## Proteome of human normal colon mucosa, primary colorectal carcinoma and matched liver metastasis (1 to 215 of 431)

Fresh-frozen tissue was taken from patients with colorectal cancer that had spread to the liver. Each patient gave normal colon mucosa next to the tumour, the primary colon tumour and a liver metastasis, all removed at surgery. For one patient, several pieces from different parts of the primary tumour were sampled to capture heterogeneity within the tumour. Proteins were digested and measured by label-free LC-MS/MS.

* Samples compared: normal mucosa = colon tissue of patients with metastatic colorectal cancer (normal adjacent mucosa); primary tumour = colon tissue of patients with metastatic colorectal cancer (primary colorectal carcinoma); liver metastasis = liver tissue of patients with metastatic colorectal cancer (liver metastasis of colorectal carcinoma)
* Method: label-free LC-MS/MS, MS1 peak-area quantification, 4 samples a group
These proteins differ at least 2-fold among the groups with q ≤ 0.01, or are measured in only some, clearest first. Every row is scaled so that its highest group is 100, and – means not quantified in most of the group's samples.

* Mast cell carboxypeptidase A (CPA3)	normal mucosa = 100, primary tumour = 6, liver metastasis = 1
* Calcium-activated chloride channel regulator 1 (CLCA1)	normal mucosa = 100, primary tumour = <1, liver metastasis = 1
* Tryptase beta-2 (TPSB2)	normal mucosa = 100, primary tumour = 5, liver metastasis = <1
* IgGFc-binding protein (FCGBP)	normal mucosa = 100, primary tumour = 2, liver metastasis = 2
* Chromogranin-A (CHGA)	normal mucosa = 100, primary tumour = 3, liver metastasis = 3
* Carbonic anhydrase 2 (CA2)	normal mucosa = 100, primary tumour = 2, liver metastasis = 3
* Intelectin-1 (ITLN1)	normal mucosa = 100, primary tumour = 4, liver metastasis = 3
* Caveolin-1 (CAV1)	normal mucosa = 100, primary tumour = 7, liver metastasis = 3
* Amine oxidase [copper-containing] 3 (AOC3)	normal mucosa = 100, primary tumour = 4, liver metastasis = 6
* Zymogen granule membrane protein 16 (ZG16)	normal mucosa = 100, primary tumour = 4, liver metastasis = 6
* 11-beta-hydroxysteroid dehydrogenase type 2 (HSD11B2)	normal mucosa = 100, primary tumour = 4, liver metastasis = 5
* Caveolae-associated protein 2 (CAVIN2)	normal mucosa = 100, primary tumour = 11, liver metastasis = 3
* Mimecan (OGN)	normal mucosa = 100, primary tumour = 2, liver metastasis = 3
* Matrilin-2 (MATN2)	normal mucosa = 100, primary tumour = 12, liver metastasis = 5
* Mucin-2 (MUC2)	normal mucosa = 100, primary tumour = 1, liver metastasis = 2
* Carbonic anhydrase 12 (CA12)	normal mucosa = 100, primary tumour = 8, liver metastasis = 12
* Alpha-crystallin B chain (CRYAB)	normal mucosa = 100, primary tumour = 15, liver metastasis = 6
* Phosphoglucomutase-like protein 5 (PGM5)	normal mucosa = 100, primary tumour = 13, liver metastasis = 3
* EH domain-containing protein 2 (EHD2)	normal mucosa = 100, primary tumour = 15, liver metastasis = 7
* Methyltransferase-like protein 7A (METTL7A)	normal mucosa = 100, primary tumour = 9, liver metastasis = 8
* Carbonic anhydrase 1 (CA1)	normal mucosa = 100, primary tumour = 5, liver metastasis = 5
* Tissue alpha-L-fucosidase (FUCA1)	normal mucosa = 100, primary tumour = 9, liver metastasis = 12
* Neural cell adhesion molecule 1 (NCAM1)	normal mucosa = 100, primary tumour = 12, liver metastasis = 11
* Caveolae-associated protein 3 (CAVIN3)	normal mucosa = 100, primary tumour = 23, liver metastasis = 11
* Stabilin-1 (STAB1)	normal mucosa = 100, primary tumour = 14, liver metastasis = 14
* Coagulation factor XIII A chain (F13A1)	normal mucosa = 100, primary tumour = 6, liver metastasis = 10
* Four and a half LIM domains protein 1 (FHL1)	normal mucosa = 100, primary tumour = 7, liver metastasis = 6
* Caveolae-associated protein 1 (CAVIN1)	normal mucosa = 100, primary tumour = 23, liver metastasis = 10
* Peripherin (PRPH)	normal mucosa = 100, primary tumour = 14, liver metastasis = 10
* Decorin (DCN)	normal mucosa = 100, primary tumour = 6, liver metastasis = 6
* Heat shock protein beta-6 (HSPB6)	normal mucosa = 100, primary tumour = 7, liver metastasis = 5
* Immunoglobulin J chain (JCHAIN)	normal mucosa = 100, primary tumour = 4, liver metastasis = 6
* Protein FAM3D (FAM3D)	normal mucosa = 100, primary tumour = 13, liver metastasis = 11
* Collagen alpha-1(XIV) chain (COL14A1)	normal mucosa = 100, primary tumour = 8, liver metastasis = 16
* Metal transporter CNNM4 (CNNM4)	normal mucosa = 100, primary tumour = 17, liver metastasis = 23
* Tenascin-X (TNXB)	normal mucosa = 100, primary tumour = 11, liver metastasis = 11
* 17-beta-hydroxysteroid dehydrogenase type 2 (HSD17B2)	normal mucosa = 100, primary tumour = 8, liver metastasis = 18
* Dermatopontin (DPT)	normal mucosa = 100, primary tumour = 5, liver metastasis = 24
* Sorbin and SH3 domain-containing protein 2 (SORBS2)	normal mucosa = 100, primary tumour = 15, liver metastasis = 11
* Desmin (DES)	normal mucosa = 100, primary tumour = 13, liver metastasis = 6
* Fragile X messenger ribonucleoprotein 1 (FMR1)	normal mucosa = 100, primary tumour = 12, liver metastasis = 11
* Protein Niban (FAM129A)	normal mucosa = 100, primary tumour = 17, liver metastasis = 31
* Thrombospondin-1 (THBS1)	normal mucosa = 10, primary tumour = 38, liver metastasis = 100
* Laminin subunit beta-2 (LAMB2)	normal mucosa = 100, primary tumour = 12, liver metastasis = 10
* Sulfotransferase 1B1 (SULT1B1)	normal mucosa = 100, primary tumour = 13, liver metastasis = 8
* Olfactomedin-like protein 1 (OLFML1)	normal mucosa = 100, primary tumour = 9, liver metastasis = 9
* Eosinophil peroxidase (EPX)	normal mucosa = 100, primary tumour = 34, liver metastasis = 12
* Prolargin (PRELP)	normal mucosa = 100, primary tumour = 7, liver metastasis = 32
* BTB/POZ domain-containing protein KCTD12 (KCTD12)	normal mucosa = 100, primary tumour = 42, liver metastasis = 21
* Adenosylhomocysteinase 3 (AHCYL2)	normal mucosa = 100, primary tumour = 22, liver metastasis = 17
* Protein-arginine deiminase type-2 (PADI2)	normal mucosa = 100, primary tumour = 17, liver metastasis = 12
* Band 4.1-like protein 3 (EPB41L3)	normal mucosa = 100, primary tumour = 19, liver metastasis = 15
* Dystrophin (DMD)	normal mucosa = 100, primary tumour = 20, liver metastasis = 16
* Adipocyte enhancer-binding protein 1 (AEBP1)	normal mucosa = 11, primary tumour = 27, liver metastasis = 100
* Monocyte differentiation antigen CD14 (CD14)	normal mucosa = 100, primary tumour = 17, liver metastasis = 30
* Cell surface A33 antigen (GPA33)	normal mucosa = 100, primary tumour = 13, liver metastasis = 38
* Aldo-keto reductase family 1 member B10 (AKR1B10)	normal mucosa = 100, primary tumour = 11, liver metastasis = 9
* Signal peptidase complex catalytic subunit SEC11C (SEC11C)	normal mucosa = 100, primary tumour = 30, liver metastasis = 15
* Heat shock protein 105 kDa (HSPH1)	normal mucosa = 19, primary tumour = 100, liver metastasis = 100
* Serine/arginine-rich splicing factor 3 (SRSF3)	normal mucosa = 13, primary tumour = 50, liver metastasis = 100
* Golgi-associated plant pathogenesis-related protein 1 (GLIPR2)	normal mucosa = 100, primary tumour = 24, liver metastasis = 13
* Fatty acid-binding protein, adipocyte (FABP4)	normal mucosa = 100, primary tumour = 15, liver metastasis = 13
* von Willebrand factor (VWF)	normal mucosa = 100, primary tumour = 29, liver metastasis = 18
* Estradiol 17-beta-dehydrogenase 11 (HSD17B11)	normal mucosa = 100, primary tumour = 15, liver metastasis = 20
* Chymotrypsin-like elastase family member 2A (CELA2A)	normal mucosa = 100, primary tumour = 13, liver metastasis = 12
* Normal mucosa of esophagus-specific gene 1 protein (NMES1)	normal mucosa = 100, primary tumour = 30, liver metastasis = 9
* Epoxide hydrolase 1 (EPHX1)	normal mucosa = 100, primary tumour = 13, liver metastasis = 34
* Carboxymethylenebutenolidase homolog (CMBL)	normal mucosa = 100, primary tumour = 16, liver metastasis = 24
* Synaptopodin-2 (SYNPO2)	normal mucosa = 100, primary tumour = 30, liver metastasis = 13
* Cell surface glycoprotein MUC18 (MCAM)	normal mucosa = 100, primary tumour = 23, liver metastasis = 20
* Extracellular superoxide dismutase [Cu-Zn] (SOD3)	normal mucosa = 100, primary tumour = 11, liver metastasis = 13
* Unconventional myosin-Ia (MYO1A)	normal mucosa = 100, primary tumour = 21, liver metastasis = 19
* Laminin subunit alpha-5 (LAMA5)	normal mucosa = 100, primary tumour = 16, liver metastasis = 38
* Immunoglobulin alpha-2 heavy chain (P0DOX2)	normal mucosa = 100, primary tumour = 21, liver metastasis = 24
* Ras-related protein R-Ras (RRAS)	normal mucosa = 100, primary tumour = 18, liver metastasis = 29
* Galectin-4 (LGALS4)	normal mucosa = 100, primary tumour = 21, liver metastasis = 26
* Lumican (LUM)	normal mucosa = 100, primary tumour = 12, liver metastasis = 21
* Ras-related protein Rab-5B (RAB5B)	normal mucosa = 100, primary tumour = 17, liver metastasis = 26
* Tenascin (TNC)	normal mucosa = 10, primary tumour = 47, liver metastasis = 100
* Nebulette (NEBL)	normal mucosa = 19, primary tumour = 100, liver metastasis = 76
* Methanethiol oxidase (SELENBP1)	normal mucosa = 100, primary tumour = 19, liver metastasis = 10
* Nucleoside diphosphate phosphatase ENTPD5 (ENTPD5)	normal mucosa = 100, primary tumour = 22, liver metastasis = 17
* Immunoglobulin heavy constant alpha 1 (IGHA1)	normal mucosa = 100, primary tumour = 17, liver metastasis = 21
* Basal cell adhesion molecule (BCAM)	normal mucosa = 100, primary tumour = 18, liver metastasis = 22
* Amine oxidase [flavin-containing] B (MAOB)	normal mucosa = 100, primary tumour = 18, liver metastasis = 27
* Procollagen-lysine,2-oxoglutarate 5-dioxygenase 2 (PLOD2)	normal mucosa = 21, primary tumour = 79, liver metastasis = 100
* Short-chain specific acyl-CoA dehydrogenase, mitochondrial (ACADS)	normal mucosa = 100, primary tumour = 16, liver metastasis = 23
* Hydroxymethylglutaryl-CoA synthase, mitochondrial (HMGCS2)	normal mucosa = 100, primary tumour = 15, liver metastasis = 20
* Small acidic protein (SMAP)	normal mucosa = 22, primary tumour = 90, liver metastasis = 100
* Filamin-C (FLNC)	normal mucosa = 100, primary tumour = 48, liver metastasis = 16
* KN motif and ankyrin repeat domain-containing protein 2 (KANK2)	normal mucosa = 100, primary tumour = 36, liver metastasis = 17
* Fibronectin (FN1)	normal mucosa = 16, primary tumour = 53, liver metastasis = 100
* Aromatic-L-amino-acid decarboxylase (DDC)	normal mucosa = 100, primary tumour = 14, liver metastasis = 21
* Mitochondrial import receptor subunit TOM34 (TOMM34)	normal mucosa = 28, primary tumour = 100, liver metastasis = 93
* Mitochondrial intermediate peptidase (MIPEP)	normal mucosa = 32, primary tumour = 93, liver metastasis = 100
* Protein S100-A11 (S100A11)	normal mucosa = 17, primary tumour = 48, liver metastasis = 100
* Replication termination factor 2 (RTF2)	normal mucosa = 34, primary tumour = 100, liver metastasis = 84
* Bcl-2-like protein 1 (BCL2L1)	normal mucosa = 24, primary tumour = 63, liver metastasis = 100
* Phosphoenolpyruvate carboxykinase, cytosolic [GTP] (PCK1)	normal mucosa = 100, primary tumour = 14, liver metastasis = 16
* NAD(P)H dehydrogenase [quinone] 1 (NQO1)	normal mucosa = 27, primary tumour = 80, liver metastasis = 100
* Pyrroline-5-carboxylate reductase 2 (PYCR2)	normal mucosa = 22, primary tumour = 86, liver metastasis = 100
* Arylsulfatase A (ARSA)	normal mucosa = 100, primary tumour = 39, liver metastasis = 31
* Eosinophil cationic protein (RNASE3)	normal mucosa = 100, primary tumour = 45, liver metastasis = 15
* cAMP-dependent protein kinase catalytic subunit beta (PRKACB)	normal mucosa = 100, primary tumour = 46, liver metastasis = 27
* Bifunctional 3'-phosphoadenosine 5'-phosphosulfate synthase 2 (PAPSS2)	normal mucosa = 100, primary tumour = 22, liver metastasis = 28
* Probable ATP-dependent RNA helicase DDX27 (DDX27)	normal mucosa = 30, primary tumour = 96, liver metastasis = 100
* Sulfotransferase 1A1 (SULT1A1)	normal mucosa = 100, primary tumour = 20, liver metastasis = 50
* Immunoglobulin lambda constant 3 (IGLC3)	normal mucosa = 100, primary tumour = 20, liver metastasis = 28
* Cell adhesion molecule CEACAM5 (CEACAM5)	normal mucosa = 13, primary tumour = 82, liver metastasis = 100
* Immunoglobulin lambda variable 7-46 (IGLV7-46)	normal mucosa = 100, primary tumour = 19, liver metastasis = 32
* Beta-2-syntrophin (SNTB2)	normal mucosa = 100, primary tumour = 35, liver metastasis = 24
* Sodium/potassium-transporting ATPase subunit alpha-1 (ATP1A1)	normal mucosa = 100, primary tumour = 26, liver metastasis = 32
* Collagen alpha-1(XXVIII) chain (COL28A1)	normal mucosa = 100, primary tumour = 21, liver metastasis = 24
* Ras GTPase-activating-like protein IQGAP2 (IQGAP2)	normal mucosa = 100, primary tumour = 22, liver metastasis = 40
* Sulfotransferase 2B1 (SULT2B1)	normal mucosa = 18, primary tumour = 100, liver metastasis = 64
* Disintegrin and metalloproteinase domain-containing protein 10 (ADAM10)	normal mucosa = 100, primary tumour = 17, liver metastasis = 23
* Myosin light chain kinase, smooth muscle (MYLK)	normal mucosa = 100, primary tumour = 32, liver metastasis = 17
* Programmed cell death protein 4 (PDCD4)	normal mucosa = 100, primary tumour = 30, liver metastasis = 24
* Opioid growth factor receptor (OGFR)	normal mucosa = 35, primary tumour = 94, liver metastasis = 100
* Succinyl-CoA:3-ketoacid coenzyme A transferase 1, mitochondrial (OXCT1)	normal mucosa = 100, primary tumour = 31, liver metastasis = 21
* Collagen alpha-1(VI) chain (COL6A1)	normal mucosa = 100, primary tumour = 18, liver metastasis = 27
* Apolipoprotein A-IV (APOA4)	normal mucosa = 100, primary tumour = 20, liver metastasis = 44
* Serine--pyruvate aminotransferase (AGXT)	normal mucosa = 24, primary tumour = 32, liver metastasis = 100
* UDP-glucose 6-dehydrogenase (UGDH)	normal mucosa = 100, primary tumour = 27, liver metastasis = 32
* Immunoglobulin kappa light chain (P0DOX7)	normal mucosa = 100, primary tumour = 21, liver metastasis = 31
* Guanine nucleotide-binding protein G(i) subunit alpha-3 (GNAI3)	normal mucosa = 100, primary tumour = 20, liver metastasis = 32
* Guanine nucleotide-binding protein subunit alpha-13 (GNA13)	normal mucosa = 100, primary tumour = 26, liver metastasis = 33
* Melanoma-associated antigen D2 (MAGED2)	normal mucosa = 27, primary tumour = 77, liver metastasis = 100
* Cytochrome P450 2S1 (CYP2S1)	normal mucosa = 30, primary tumour = 38, liver metastasis = 100
* Creatine kinase B-type (CKB)	normal mucosa = 100, primary tumour = 15, liver metastasis = 19
* Aldehyde dehydrogenase family 3 member A2 (ALDH3A2)	normal mucosa = 100, primary tumour = 30, liver metastasis = 37
* Transient receptor potential cation channel subfamily M member 4 (TRPM4)	normal mucosa = 100, primary tumour = 26, liver metastasis = 22
* Alpha-1B-glycoprotein (A1BG)	normal mucosa = 100, primary tumour = 22, liver metastasis = 43
* Insulin-like growth factor-binding protein 7 (IGFBP7)	normal mucosa = 19, primary tumour = 75, liver metastasis = 100
* Collagen alpha-2(VI) chain (COL6A2)	normal mucosa = 100, primary tumour = 19, liver metastasis = 28
* Lysophospholipase D GDPD3 (GDPD3)	normal mucosa = 100, primary tumour = 25, liver metastasis = 42
* Engulfment and cell motility protein 1 (ELMO1)	normal mucosa = 100, primary tumour = 43, liver metastasis = 30
* A-kinase anchor protein 12 (AKAP12)	normal mucosa = 100, primary tumour = 61, liver metastasis = 25
* Immunoglobulin kappa variable 3-20 (IGKV3-20)	normal mucosa = 100, primary tumour = 21, liver metastasis = 22
* 1-phosphatidylinositol 4,5-bisphosphate phosphodiesterase gamma-2 (PLCG2)	normal mucosa = 100, primary tumour = 37, liver metastasis = 27
* Desmocollin-2 (DSC2)	normal mucosa = 100, primary tumour = 24, liver metastasis = 28
* Unconventional myosin-Ic (MYO1C)	normal mucosa = 100, primary tumour = 35, liver metastasis = 30
* Nicotinamide N-methyltransferase (NNMT)	normal mucosa = 20, primary tumour = 71, liver metastasis = 100
* D-glutamate cyclase, mitochondrial (DGLUCY)	normal mucosa = 100, primary tumour = 32, liver metastasis = 24
* Tubulointerstitial nephritis antigen-like (TINAGL1)	normal mucosa = 100, primary tumour = 20, liver metastasis = 62
* LIM domain only protein 7 (LMO7)	normal mucosa = 26, primary tumour = 100, liver metastasis = 87
* Myeloid-associated differentiation marker (MYADM)	normal mucosa = 100, primary tumour = 24, liver metastasis = 25
* Tubulin beta-2A chain (TUBB2A)	normal mucosa = 100, primary tumour = 36, liver metastasis = 29
* Histone-binding protein RBBP7 (RBBP7)	normal mucosa = 22, primary tumour = 100, liver metastasis = 61
* Utrophin (UTRN)	normal mucosa = 100, primary tumour = 38, liver metastasis = 26
* Ras-related protein Rab-35 (RAB35)	normal mucosa = 100, primary tumour = 18, liver metastasis = 37
* Guanine nucleotide-binding protein-like 3 (GNL3)	normal mucosa = 31, primary tumour = 100, liver metastasis = 85
* Exosome complex exonuclease RRP44 (DIS3)	normal mucosa = 34, primary tumour = 81, liver metastasis = 100
* Alpha-2-macroglobulin (A2M)	normal mucosa = 100, primary tumour = 22, liver metastasis = 37
* Serpin H1 (SERPINH1)	normal mucosa = 30, primary tumour = 100, liver metastasis = 70
* NADH-cytochrome b5 reductase 3 (CYB5R3)	normal mucosa = 100, primary tumour = 17, liver metastasis = 23
* Lysosomal acid lipase/cholesteryl ester hydrolase (LIPA)	normal mucosa = 100, primary tumour = 24, liver metastasis = 30
* Legumain (LGMN)	normal mucosa = 100, primary tumour = 40, liver metastasis = 24
* All-trans-retinol 13,14-reductase (RETSAT)	normal mucosa = 100, primary tumour = 21, liver metastasis = 38
* Immunoglobulin heavy constant mu (IGHM)	normal mucosa = 100, primary tumour = 19, liver metastasis = 35
* Neuroblast differentiation-associated protein AHNAK (AHNAK)	normal mucosa = 100, primary tumour = 39, liver metastasis = 30
* Sodium/potassium-transporting ATPase subunit beta-1 (ATP1B1)	normal mucosa = 100, primary tumour = 29, liver metastasis = 46
* Fermitin family homolog 1 (FERMT1)	normal mucosa = 33, primary tumour = 82, liver metastasis = 100
* Annexin A13 (ANXA13)	normal mucosa = 100, primary tumour = 22, liver metastasis = 28
* Integral membrane protein 2C (ITM2C)	normal mucosa = 100, primary tumour = 20, liver metastasis = 34
* Calponin-2 (CNN2)	normal mucosa = 28, primary tumour = 100, liver metastasis = 83
* Ras-related protein Rab-14 (RAB14)	normal mucosa = 100, primary tumour = 20, liver metastasis = 37
* Histone H1.10 (H1-10)	normal mucosa = 100, primary tumour = 55, liver metastasis = 30
* Peptidyl-prolyl cis-trans isomerase FKBP10 (FKBP10)	normal mucosa = 28, primary tumour = 100, liver metastasis = 63
* IgG receptor FcRn large subunit p51 (FCGRT)	normal mucosa = 100, primary tumour = 30, liver metastasis = 34
* Myosin regulatory light polypeptide 9 (MYL9)	normal mucosa = 100, primary tumour = 36, liver metastasis = 20
* Neurolysin, mitochondrial (NLN)	normal mucosa = 35, primary tumour = 78, liver metastasis = 100
* Ubiquitin carboxyl-terminal hydrolase isozyme L1 (UCHL1)	normal mucosa = 100, primary tumour = 34, liver metastasis = 33
* Chloride anion exchanger (SLC26A3)	normal mucosa = 100, primary tumour = 31, liver metastasis = 24
* Flotillin-2 (FLOT2)	normal mucosa = 100, primary tumour = 23, liver metastasis = 29
* Alpha-1-acid glycoprotein 1 (ORM1)	normal mucosa = 100, primary tumour = 25, liver metastasis = 51
* Immunoglobulin kappa variable 4-1 (IGKV4-1)	normal mucosa = 100, primary tumour = 21, liver metastasis = 23
* Lipoma-preferred partner (LPP)	normal mucosa = 100, primary tumour = 49, liver metastasis = 28
* Pseudouridylate synthase 7 homolog (PUS7)	normal mucosa = 34, primary tumour = 79, liver metastasis = 100
* Bifunctional epoxide hydrolase 2 (EPHX2)	normal mucosa = 100, primary tumour = 31, liver metastasis = 27
* Collagen alpha-2(V) chain (COL5A2)	normal mucosa = 23, primary tumour = 52, liver metastasis = 100
* Monofunctional C1-tetrahydrofolate synthase, mitochondrial (MTHFD1L)	normal mucosa = 37, primary tumour = 81, liver metastasis = 100
* Secretory carrier-associated membrane protein 2 (SCAMP2)	normal mucosa = 100, primary tumour = 28, liver metastasis = 24
* Hemoglobin subunit alpha (HBA1)	normal mucosa = 100, primary tumour = 20, liver metastasis = 19
* Alpha-1-antitrypsin (SERPINA1)	normal mucosa = 100, primary tumour = 31, liver metastasis = 52
* Guanine nucleotide-binding protein subunit alpha-11 (GNA11)	normal mucosa = 100, primary tumour = 36, liver metastasis = 52
* Alpha-2-HS-glycoprotein (AHSG)	normal mucosa = 100, primary tumour = 26, liver metastasis = 45
* Apolipoprotein A-I (APOA1)	normal mucosa = 100, primary tumour = 22, liver metastasis = 45
* Ras-related protein Rab-21 (RAB21)	normal mucosa = 100, primary tumour = 21, liver metastasis = 39
* Collagen alpha-3(VI) chain (COL6A3)	normal mucosa = 100, primary tumour = 25, liver metastasis = 36
* Smoothelin (SMTN)	normal mucosa = 100, primary tumour = 42, liver metastasis = 21
* Carnitine O-palmitoyltransferase 1, liver isoform (CPT1A)	normal mucosa = 100, primary tumour = 36, liver metastasis = 53
* Alcohol dehydrogenase class-3 (ADH5)	normal mucosa = 100, primary tumour = 43, liver metastasis = 37
* NADH dehydrogenase [ubiquinone] 1 beta subcomplex subunit 8, mitochondrial (NDUFB8)	normal mucosa = 100, primary tumour = 60, liver metastasis = 33
* BAR/IMD domain-containing adapter protein 2-like 1 (BAIAP2L1)	normal mucosa = 24, primary tumour = 78, liver metastasis = 100
* Heat shock protein 75 kDa, mitochondrial (TRAP1)	normal mucosa = 39, primary tumour = 79, liver metastasis = 100
* Stomatin (STOM)	normal mucosa = 100, primary tumour = 27, liver metastasis = 24
* Synemin (SYNM)	normal mucosa = 100, primary tumour = 49, liver metastasis = 25
* Albumin (ALB)	normal mucosa = 100, primary tumour = 28, liver metastasis = 43
* Angiotensinogen (AGT)	normal mucosa = 100, primary tumour = 29, liver metastasis = 53
* NADH dehydrogenase [ubiquinone] 1 alpha subcomplex subunit 9, mitochondrial (NDUFA9)	normal mucosa = 100, primary tumour = 32, liver metastasis = 24
* 5'-3' exoribonuclease 2 (XRN2)	normal mucosa = 39, primary tumour = 97, liver metastasis = 100
* Hexokinase-3 (HK3)	normal mucosa = 21, primary tumour = 42, liver metastasis = 100
* Insulin-like growth factor 2 mRNA-binding protein 2 (IGF2BP2)	normal mucosa = 28, primary tumour = 73, liver metastasis = 100
* Tensin-3 (TNS3)	normal mucosa = 38, primary tumour = 99, liver metastasis = 100
* Nucleolar RNA helicase 2 (DDX21)	normal mucosa = 31, primary tumour = 88, liver metastasis = 100
* Serum paraoxonase/arylesterase 2 (PON2)	normal mucosa = 29, primary tumour = 100, liver metastasis = 90
* Peptidyl-prolyl cis-trans isomerase FKBP9 (FKBP9)	normal mucosa = 37, primary tumour = 100, liver metastasis = 64
* Glutamine synthetase (GLUL)	normal mucosa = 28, primary tumour = 85, liver metastasis = 100
* BolA-like protein 2 (BOLA2)	normal mucosa = 32, primary tumour = 91, liver metastasis = 100
* Antithrombin-III (SERPINC1)	normal mucosa = 100, primary tumour = 36, liver metastasis = 65
* Cyclin-dependent kinase 1 (CDK1)	normal mucosa = 29, primary tumour = 100, liver metastasis = 85
* Mitochondrial pyruvate carrier 2 (MPC2)	normal mucosa = 100, primary tumour = 33, liver metastasis = 53
* Adseverin (SCIN)	normal mucosa = 100, primary tumour = 25, liver metastasis = 33
* ATP-dependent RNA helicase DDX39A (DDX39A)	normal mucosa = 40, primary tumour = 92, liver metastasis = 100

Normal mucosa is richest in goblet-cell and colonocyte proteins such as CLCA1, MUC2, FCGBP, ZG16, ITLN1, CA1 and CA2. It also carries mast-cell proteases (CPA3, TPSB2) and smooth-muscle and caveolar proteins (CAV1, CAVIN1–3, EHD2, FHL1), so part of its difference from tumour reflects its mix of non-epithelial cell types. The nucleolar proteins DDX21 and PDCD11 are highest in metastases and high in primary tumours, while complement C5 peaks in liver metastases, which likely contain some surrounding liver tissue.